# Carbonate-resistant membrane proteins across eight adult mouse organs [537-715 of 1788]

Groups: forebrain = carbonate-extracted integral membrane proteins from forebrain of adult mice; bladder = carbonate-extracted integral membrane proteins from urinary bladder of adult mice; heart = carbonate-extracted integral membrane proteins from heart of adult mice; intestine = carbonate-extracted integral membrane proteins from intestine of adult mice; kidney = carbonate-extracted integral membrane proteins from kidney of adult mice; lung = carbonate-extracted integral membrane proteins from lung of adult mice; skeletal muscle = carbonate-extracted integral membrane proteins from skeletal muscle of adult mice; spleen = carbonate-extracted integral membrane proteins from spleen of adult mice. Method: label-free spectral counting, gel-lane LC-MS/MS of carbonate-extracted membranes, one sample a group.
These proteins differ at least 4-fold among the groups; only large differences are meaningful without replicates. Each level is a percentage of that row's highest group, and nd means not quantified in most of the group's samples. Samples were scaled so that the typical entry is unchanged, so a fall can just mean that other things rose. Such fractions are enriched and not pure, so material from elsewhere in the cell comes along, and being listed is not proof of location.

symbol	name	forebrain	bladder	heart	intestine	kidney	lung	skeletal muscle	spleen
H2bc4	Histone H2B type 1-C/E/G	47	100	25	93	35	81	69	82
Fermt2	Fermitin family homolog 2	3	100	21	5	3	88	9	31
Selenbp1	Methanethiol oxidase	nd	19	17	6	49	100	nd	19
Ager	Advanced glycosylation end product-specific receptor	nd	nd	8	nd	nd	100	nd	nd
Anxa5	Annexin A5	16	58	21	3	14	100	26	27
Igsf8	Immunoglobulin superfamily member 8	100	5	nd	nd	nd	nd	nd	7
Pcdh1	Protocadherin 1	100	nd	nd	25	14	41	nd	nd
Septin11	Septin-11	100	13	nd	3	3	30	4	12
Adam23	Disintegrin and metalloproteinase domain-containing protein 23	100	3	nd	nd	nd	nd	4	2
Ogdhl	2-oxoglutarate dehydrogenase-like, mitochondrial	100	nd	25	nd	nd	nd	nd	nd
Hsp90aa1	Heat shock protein HSP 90-alpha	100	34	8	25	41	50	4	37
Dock8	Dedicator of cytokinesis protein 8	nd	8	nd	3	nd	7	4	100
Tpm1	Tropomyosin alpha-1 chain	6	53	12	6	3	20	100	5
Srpra	Signal recognition particle receptor subunit alpha	9	37	21	61	19	57	100	59
Idh3g	Isocitrate dehydrogenase [NAD] subunit gamma 1, mitochondrial	75	21	71	17	27	11	100	12
Adck1	AarF domain-containing protein kinase 1	22	5	100	nd	30	2	35	32
Abcb10	ATP-binding cassette sub-family B member 10, mitochondrial	13	21	100	44	36	23	30	61
Dhrs1	Dehydrogenase/reductase SDR family member 1	25	32	29	100	50	39	4	61
Ncln	BOS complex subunit NCLN	50	48	17	100	97	57	44	59
Slc34a1	Sodium-dependent phosphate transport protein 2A	nd	nd	4	nd	100	2	nd	nd
Pm20d1	N-fatty-acyl-amino acid synthase/hydrolase PM20D1	nd	21	4	61	100	18	nd	nd
Cyp7b1	Cytochrome P450 7B1	3	nd	nd	nd	100	nd	nd	2
Ugt1a6	UDP-glucuronosyltransferase 1A6	nd	100	4	8	11	72	9	nd
Ppl	Periplakin	6	100	nd	nd	nd	63	nd	nd
Tmt1a	UbiE1	10	27	21	14	87	100	27	15
Opcml	Opioid binding protein/cell adhesion molecule-like	100	3	nd	nd	nd	nd	nd	nd
Sirt2	NAD-dependent protein deacetylase sirtuin-2	100	nd	9	nd	nd	2	nd	3
Adgrl3	Adhesion G protein-coupled receptor L3	100	nd	nd	nd	nd	7	nd	nd
Ldhb	L-lactate dehydrogenase B chain	100	52	82	nd	54	26	9	nd
Cyfip2	Cytoplasmic FMR1-interacting protein 2	100	19	9	14	9	12	nd	30
Sfxn5	Sideroflexin-5	100	5	9	nd	37	12	4	15
Kcnma1	Calcium-activated potassium channel subunit alpha-1	100	16	9	3	3	nd	22	3
Napb	Beta-soluble NSF attachment protein	100	3	nd	nd	6	2	4	5
Gnai1	Guanine nucleotide-binding protein G(i) subunit alpha-1	100	36	nd	14	40	16	13	10
Rtn1	Reticulon-1	100	nd	nd	3	nd	5	nd	nd
Cyp2s1	Cytochrome P450 2S1	nd	49	13	100	14	80	nd	8
Pnpla6	Patatin-like phospholipase domain-containing protein 6	nd	11	nd	100	82	12	nd	5
Cyp51a1	Lanosterol 14-alpha demethylase	7	28	nd	49	100	7	nd	3
Sdhc	Succinate dehydrogenase cytochrome b560 subunit, mitochondrial	13	25	100	23	40	24	45	20
Apoa1	Apolipoprotein A-I	nd	42	100	66	66	76	50	20
Ndufs6	NADH dehydrogenase [ubiquinone] iron-sulfur protein 6, mitochondrial	52	25	100	32	49	17	86	38
Steap3	Metalloreductase STEAP3	nd	33	65	20	nd	17	100	38
Sypl2	Synaptophysin-like protein 2	nd	nd	nd	nd	11	2	100	nd
Ca4	Carbonic anhydrase 4	20	nd	22	29	49	100	9	nd
Itga1	Integrin alpha-1	nd	94	17	58	66	100	27	87
Cap1	Adenylyl cyclase-associated protein 1	75	78	9	29	11	100	14	100
Capn5	Calpain-5	98	100	31	17	nd	43	nd	46
Bgn	Biglycan	nd	100	nd	20	nd	41	27	5
Tapbp	Tapasin	nd	31	22	90	12	65	9	100
Fgr	Tyrosine-protein kinase Fgr	3	nd	nd	nd	nd	38	nd	100
Enpp7	Ectonucleotide pyrophosphatase/phosphodiesterase family member 7	nd	3	4	100	3	2	5	nd
Gpat3	Glycerol-3-phosphate acyltransferase 3	nd	8	13	100	nd	nd	19	nd
Golim4	Golgi integral membrane protein 4	nd	51	27	100	3	34	5	39
Cdh1	Cadherin-1	nd	20	nd	100	47	46	nd	5
Gabbr2	Gamma-aminobutyric acid type B receptor subunit 2	100	3	nd	3	nd	nd	nd	nd
Adcy9	Adenylate cyclase type 9	100	3	4	15	6	15	14	3
Epb41l1	Band 4.1-like protein 1	100	8	nd	nd	9	12	nd	nd
Osbpl8	Oxysterol-binding protein-related protein 8	74	23	4	3	100	39	nd	31
Ugt2b37	UDP-glucuronosyltransferase	nd	3	nd	21	100	nd	nd	nd
Acox1	Peroxisomal acyl-coenzyme A oxidase 1	nd	20	13	89	100	34	nd	nd
Slc5a8	Sodium-coupled monocarboxylate transporter 1	nd	nd	nd	24	100	nd	nd	nd
Clic4	Chloride intracellular channel protein 4	10	11	9	6	100	44	nd	8
Nid2	Nidogen-2	nd	100	9	6	6	56	28	13
Asph	Aspartyl/asparaginyl beta-hydroxylase	7	100	94	74	86	81	28	66
Rps4x	Small ribosomal subunit protein eS4	34	40	22	51	21	32	47	100
Copa	Coatomer subunit alpha	3	80	nd	72	21	44	nd	100
Ilk	Scaffold protein ILK	nd	94	27	39	27	81	14	100
Agk	Acylglycerol kinase, mitochondrial	81	49	67	42	53	47	19	100
Ccdc90b	Coiled-coil domain-containing protein 90B, mitochondrial	3	29	100	30	57	37	9	40
Decr1	2,4-dienoyl-CoA reductase [(3E)-enoyl-CoA-producing], mitochondrial	10	55	100	12	27	22	47	13
Ndufb5	NADH dehydrogenase [ubiquinone] 1 beta subcomplex subunit 5, mitochondrial	55	38	100	48	57	20	76	40
Hadh	Hydroxyacyl-coenzyme A dehydrogenase, mitochondrial	10	38	100	27	63	37	71	8
Art3	Ecto-ADP-ribosyltransferase 3	nd	78	91	6	nd	7	100	nd
Obscn	Obscurin	nd	nd	14	nd	nd	2	100	3
Rtn2	Reticulon-2	nd	15	41	nd	nd	7	100	nd
Trpm4	Transient receptor potential cation channel subfamily M member 4	nd	nd	nd	100	nd	5	nd	3
Sptlc2	Serine palmitoyltransferase 2	3	23	nd	100	48	55	nd	35
Ptgs1	Prostaglandin G/H synthase 1	3	70	23	67	21	100	nd	64
Fga	Fibrinogen alpha chain	nd	38	91	12	6	100	14	38
Homer1	Homer protein homolog 1	100	nd	nd	nd	nd	3	nd	nd
Iqsec1	IQ motif and SEC7 domain-containing protein 1	100	3	nd	3	nd	3	nd	16
Snap91	Clathrin coat assembly protein AP180	100	6	nd	3	6	3	nd	5
Slc6a11	Sodium- and chloride-dependent GABA transporter 3	100	nd	nd	3	6	3	nd	5
Palm	Paralemmin-1	100	26	23	6	15	25	14	11
Mag	Myelin-associated glycoprotein	100	nd	nd	nd	nd	nd	19	nd
Tcirg1	V-type proton ATPase subunit a	3	24	5	67	43	61	10	100
Sfpq	Splicing factor, proline- and glutamine-rich	nd	3	nd	nd	nd	nd	nd	100
Matr3	Matrin-3	24	6	nd	nd	nd	nd	nd	100
Gsn	Gelsolin	24	100	28	nd	27	61	34	38
Tmem43	Transmembrane protein 43	21	100	37	55	21	91	96	68
Abhd12	Lysophosphatidylserine lipase ABHD12	80	100	23	92	43	58	63	73
Itga8	Integrin alpha-8	nd	6	nd	9	nd	100	nd	19
Vat1	Synaptic vesicle membrane protein VAT-1 homolog	32	90	33	59	19	100	59	44
Esyt2	Extended synaptotagmin-2	25	75	47	68	15	100	83	63
Tmem214	Transmembrane protein 214	7	39	5	100	81	31	nd	66
Golgb1	Golgb1 protein	11	6	5	100	25	8	5	72
Xpnpep2	Xaa-Pro aminopeptidase 2	nd	15	5	100	44	54	nd	nd
Tap1	Antigen peptide transporter 1	nd	30	5	100	3	49	nd	99
Suox	Sulfite oxidase, mitochondrial	nd	24	90	nd	100	8	59	nd
Snd1	Staphylococcal nuclease domain-containing protein 1	4	27	nd	19	3	36	nd	100
Mpo	Myeloperoxidase	nd	nd	nd	nd	nd	83	5	100
Ywhag	14-3-3 protein gamma	100	42	24	13	19	52	45	42
Wfs1	Wolframin	100	55	57	54	9	21	89	6
Syp	Synaptophysin	100	nd	nd	nd	nd	nd	nd	3
Ppp3ca	Protein phosphatase 3 catalytic subunit alpha	100	6	nd	3	3	16	nd	8
Ptpra	Receptor-type tyrosine-protein phosphatase alpha	100	12	nd	28	38	34	nd	25
Eno2	Gamma-enolase	100	nd	nd	nd	nd	nd	5	3
Pi4ka	Phosphatidylinositol 4-kinase alpha	100	9	10	3	25	13	nd	8
Gdi1	Rab GDP dissociation inhibitor alpha	100	6	nd	nd	nd	13	nd	nd
Flnb	Filamin-B	nd	100	nd	69	75	57	nd	8
Tinagl1	Tubulointerstitial nephritis antigen-like	4	100	5	9	13	34	5	47
Niban1	Protein Niban 1	nd	100	nd	nd	nd	44	5	14
Mtco1	Cytochrome c oxidase subunit 1	46	33	100	38	63	23	80	50
Itga7	Integrin alpha-7	nd	88	100	3	nd	nd	60	nd
Aldh6a1	Methylmalonate-semialdehyde/malonate-semialdehyde dehydrogenase [acylating], mitochondrial	29	88	62	3	88	60	100	17
Atp1b2	Sodium/potassium-transporting ATPase subunit beta-2	86	9	nd	6	6	8	100	8
Ca3	Carbonic anhydrase 3	nd	46	5	13	6	8	100	nd
Got1	Aspartate aminotransferase, cytoplasmic	97	18	67	nd	13	3	100	6
Adss1	Adenylosuccinate synthetase isozyme 1	4	6	5	nd	nd	nd	100	3
Cacnb1	Voltage-dependent L-type calcium channel subunit beta-1	50	nd	5	nd	nd	nd	100	nd
Pdhx	Pyruvate dehydrogenase protein X component, mitochondrial	65	24	48	3	13	13	100	3
Cdh5	Cadherin-5	nd	nd	24	nd	nd	100	nd	20
Pon2	Serum paraoxonase/arylesterase 2	26	59	15	100	29	40	71	46
Gucy2c	Guanylyl cyclase C	nd	nd	nd	100	nd	3	nd	nd
Galnt1	Polypeptide N-acetylgalactosaminyltransferase 1	nd	6	nd	100	45	16	nd	57
Slc25a45	Solute carrier family 25 member 45	nd	6	nd	100	90	21	nd	54
Gna13	Guanine nucleotide-binding protein subunit alpha-13	99	31	15	100	80	66	30	77
Slc26a6	Solute carrier family 26 member 6	nd	nd	nd	100	16	nd	nd	nd
Actr3	Actin-related protein 3	73	71	15	36	32	72	5	100
Rock1	Rho-associated protein kinase 1	4	3	nd	nd	nd	8	nd	100
Cd22	B-cell receptor CD22	nd	nd	nd	nd	nd	5	nd	100
Abcc4	ATP-binding cassette sub-family C member 4	nd	78	nd	6	100	11	nd	37
Lrpap1	Alpha-2-macroglobulin receptor-associated protein	7	3	nd	nd	100	8	nd	nd
Atp6v1d	V-type proton ATPase subunit D	59	3	nd	23	100	13	nd	14
Pdia4	Protein disulfide-isomerase A4	18	59	5	16	100	59	nd	40
Gcnt1	Beta-1,3-galactosyl-O-glycosyl-glycoprotein beta-1,6-N-acetylglucosaminyltransferase	nd	nd	nd	nd	100	nd	nd	3
Upk1b	Uroplakin-1b	nd	100	nd	nd	nd	3	nd	3
Daam1	Disheveled-associated activator of morphogenesis 1	100	3	35	16	7	94	10	49
Plxnb1	Plexin-B1	100	3	nd	nd	3	13	nd	nd
Snph	Syntaphilin	100	nd	nd	nd	nd	3	nd	nd
C2cd2l	Phospholipid transfer protein C2CD2L	100	3	10	46	46	19	nd	12
Ntrk2	BDNF/NT-3 growth factors receptor	100	3	nd	nd	nd	nd	nd	nd
Lpcat1	Lysophosphatidylcholine acyltransferase 1	15	nd	10	nd	nd	100	nd	32
Aldh3b1	Aldehyde dehydrogenase family 3 member B1	45	54	nd	49	7	100	nd	78
Apoo	MICOS complex subunit Mic26	41	25	100	30	49	22	73	35
Pam	Peptidyl-glycine alpha-amidating monooxygenase	11	3	100	7	7	14	nd	nd
Bdh1	D-beta-hydroxybutyrate dehydrogenase, mitochondrial	79	29	100	56	63	3	31	12
Perm1	PGC-1 and ERR-induced regulator in muscle protein 1	nd	nd	100	3	nd	nd	52	nd
Hnrnpu	Heterogeneous nuclear ribonucleoprotein U	30	58	nd	50	10	27	5	100
Hsd17b4	Peroxisomal multifunctional enzyme type 2	34	61	40	97	70	91	10	100
Exoc3l4	Exocyst complex component 3-like protein 4	nd	nd	nd	100	nd	5	nd	15
Lgals9	Galectin-9	nd	10	5	100	nd	30	nd	53
Mvp	Major vault protein	4	58	nd	100	nd	77	37	47
Rmdn3	Regulator of microtubule dynamics protein 3	57	48	20	100	63	55	10	50
Galnt4	Polypeptide N-acetylgalactosaminyltransferase 4	nd	10	nd	100	nd	nd	nd	3
Rpl5	Large ribosomal subunit protein uL18	11	38	30	100	23	30	10	47
Ldb3	LIM domain-binding protein 3	nd	13	60	nd	nd	nd	100	nd
Aspn	Asporin	nd	45	nd	23	nd	3	100	nd
Lonp1	Lon protease homolog, mitochondrial	68	71	30	nd	23	25	100	24
Dtna	Dystrobrevin alpha	26	64	55	17	3	25	100	3
Cobll1	Cordon-bleu protein-like 1	nd	nd	nd	nd	100	3	nd	6
Ces2c	Acylcarnitine hydrolase	nd	nd	5	30	100	11	nd	3
Pls3	Plastin-3	8	6	5	nd	100	75	5	3
Lpp	Lipoma-preferred partner homolog	nd	100	nd	7	nd	6	nd	nd
Lmnb2	Lamin-B2	57	100	5	77	nd	66	32	56
Tgfbi	Transforming growth factor-beta-induced protein ig-h3	nd	100	nd	67	nd	11	53	30
Irag1	Inositol 1,4,5-triphosphate receptor associated 1	nd	100	nd	20	nd	6	nd	15
Ptgfrn	Prostaglandin F2 receptor negative regulator	19	74	30	74	3	100	21	9
Cav1	Caveolin-1	nd	84	86	54	20	100	69	42
Mug1	Murinoglobulin-1	nd	23	46	nd	10	100	21	18
Mtcl3	Microtubule cross-linking factor 3	100	nd	nd	nd	nd	3	nd	3
Cend1	Cell cycle exit and neuronal differentiation protein 1	100	13	15	7	nd	3	16	nd
Ahcyl1	S-adenosylhomocysteine hydrolase-like protein 1	100	13	nd	14	37	6	nd	nd
Cacna1e	Voltage-dependent R-type calcium channel subunit alpha-1E	100	3	nd	nd	3	nd	nd	nd
Negr1	Neuronal growth regulator 1	100	3	nd	nd	nd	nd	nd	nd
Slc25a23	Mitochondrial adenyl nucleotide antiporter SLC25A23	100	26	5	3	24	11	5	3
Cdh2	Cadherin-2	100	nd	36	nd	17	3	nd	3
Aldh5a1	Succinate-semialdehyde dehydrogenase, mitochondrial	100	13	10	nd	7	nd	5	nd
Serpinh1	Serpin H1	8	99	98	62	48	88	70	100